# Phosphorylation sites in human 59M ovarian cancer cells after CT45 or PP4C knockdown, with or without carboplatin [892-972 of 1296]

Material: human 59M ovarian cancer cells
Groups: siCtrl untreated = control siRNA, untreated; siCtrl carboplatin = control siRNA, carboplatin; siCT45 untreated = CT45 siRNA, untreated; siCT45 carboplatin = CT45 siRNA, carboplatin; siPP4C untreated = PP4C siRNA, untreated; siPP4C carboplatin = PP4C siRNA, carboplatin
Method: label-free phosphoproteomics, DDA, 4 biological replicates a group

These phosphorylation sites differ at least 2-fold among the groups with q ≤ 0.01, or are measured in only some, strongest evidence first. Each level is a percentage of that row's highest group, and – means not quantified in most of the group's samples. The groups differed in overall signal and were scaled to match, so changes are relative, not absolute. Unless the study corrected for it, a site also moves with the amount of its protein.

gene	site	protein id	siCtrl untreated	siCtrl carboplatin	siCT45 untreated	siCT45 carboplatin	siPP4C untreated	siPP4C carboplatin
SRRM2	S295 and/or S297	Q9UQ35	44	47	69	100	42	54
LIMA1	S369	Q9UHB6	47	80	39	42	61	100
IRF2BPL	S657	Q9H1B7	49	45	100	92	73	90
PHIP	S1783	Q8WWQ0	70	85	42	–	100	80
ZC3H18	S893	Q86VM9	100	83	75	43	83	53
SPEN	S1382	Q96T58	92	–	100	–	37	–
BICC1	S766	Q9H694	–	100	–	58	–	34
ARHGEF17	S546	Q96PE2	100	90	52	35	66	48
CHMP2B	S199	Q9UQN3	90	100	74	44	69	49
NUMA1	S169	Q14980	70	100	37	79	88	97
TMEM51	S182	Q9NW97	52	69	37	64	87	100
FANCD2	S1435	Q9BXW9	73	46	65	49	100	92
SLC9A1	S605	P19634	74	100	–	38	35	43
UTP20	S2601	O75691	100	91	44	48	46	41
AFF4	S836	Q9UHB7	50	34	83	54	48	100
ANKLE2	S914	Q86XL3	67	42	100	50	68	42
NRK	S855	Q7Z2Y5	100	58	54	98	50	36
TNS1	S1088	Q9HBL0	–	34	–	64	–	100
MDC1	S453 and/or T455	Q14676	45	46	93	100	63	70
CSNK1A1	T321	P48729	48	50	100	62	71	67
EPB41L1	S437 and/or S441	Q9H4G0	94	54	98	100	52	41
RPRD1B	S134	Q9NQG5	100	82	40	48	56	80
PRP4K	S294	Q13523	59	45	100	64	38	38
FHOD1	S367	Q9Y613	100	95	43	54	58	67
DNMT1	S152	P26358	60	43	58	55	100	71
DST	S7432	Q03001	–	34	100	59	–	58
VPS13C	S872 and/or S874	Q709C8	69	92	37	100	57	79
NMT2	S66	O60551	58	50	100	56	41	42
ANK2	S898	Q01484	40	49	83	71	100	72
SLC4A1AP	S658	Q9BWU0	62	54	35	38	89	100
AKAP12	S514	Q02952	84	76	59	40	93	100
CCPG1	S186 and/or S188	Q9ULG6	53	45	100	72	49	56
CILK1	T157 and/or Y159	Q9UPZ9	100	73	–	60	43	52
AFAP1	S665	Q8N556	43	43	100	99	57	56
CHD2	S1728	O14647	44	43	39	–	86	100
PHLDB1	S1002	Q86UU1	39	37	100	69	62	51
NAB2	S6	Q15742	100	98	48	67	84	85
KLC4	S519	Q9NSK0	100	91	44	55	86	64
NES	S548	P48681	45	53	57	64	95	100
FNBP1	S299	Q96RU3	88	64	100	43	51	45
MAP1B	T1270	P46821	63	43	100	86	38	68
DOCK6	S178	Q96HP0	100	–	41	–	–	–
HTATSF1	S529	O43719	96	100	41	–	53	–
ZNF217	S795	O75362	88	–	37	–	100	91
U2AF2	S2	P26368	100	91	42	56	68	62
ZNF281	S785	Q9Y2X9	–	–	–	–	35	100
CENPF	S1654	P49454	58	55	41	–	100	93
CIBAR1	S241 and/or S243	A1XBS5	52	50	100	55	42	49
INCENP	T424	Q9NQS7	43	71	59	87	74	100
CAVIN1	S171 and/or S175	Q6NZI2	67	81	46	54	100	95
CDK13	S525	Q14004	77	100	35	55	70	64
SPAG9	S203	O60271	98	85	100	71	47	53
STK32C	S18	Q86UX6	91	100	42	62	54	57
SNTB2	S95	Q13425	67	100	44	46	66	69
TOP2A	S1525	P11388	41	59	40	63	66	100
RPTOR	S877	Q8N122	91	100	82	36	95	75
TJP2	S1068	Q9UDY2	44	61	54	86	82	100
FANCD2	T1426	Q9BXW9	42	–	67	61	85	100
TK1	S13	P04183	55	77	38	61	69	100
MAP7D1	S311	Q3KQU3	78	100	–	41	40	42
PRRC2B	S1395	Q5JSZ5	100	94	42	–	74	67
SRRM1	S754	Q8IYB3	75	100	44	57	48	38
AKAP12	S544	Q02952	100	49	65	45	98	71
LUC7L3	S425	O95232	91	–	100	–	36	–
RBBP6	S960	Q7Z6E9	97	100	65	39	75	77
MAP1B	S1782	P46821	56	46	84	100	64	55
CRTC1	S591	Q6UUV9	81	100	37	–	69	69
FCHO2	S508	Q0JRZ9	–	35	94	100	–	57
NUP153	S619	P49790	46	53	85	88	80	100
NDC80	S62	O14777	–	–	100	40	37	61
CDKN1B	S178	P46527	94	100	53	–	43	–
WASHC2C	S619 and/or S620	Q9Y4E1	40	80	62	100	35	54
WNK1	S2012	Q9H4A3	81	44	98	42	100	38
SRRM2	S2702	Q9UQ35	–	–	40	100	62	58
SLC20A1	S265 and/or S269	Q8WUM9	42	61	70	100	44	59
ADD2	S596 and/or S600	P35612	47	63	68	88	97	100
PTMS	S5	P20962	80	100	69	42	94	100
AKT1S1	T246	Q96B36	100	66	88	46	69	45
SAFB	S604	Q15424	69	96	100	39	86	92
SIPA1L1	S255	O43166	100	55	64	–	42	38
FOXK1	S295	P85037	47	43	75	39	100	38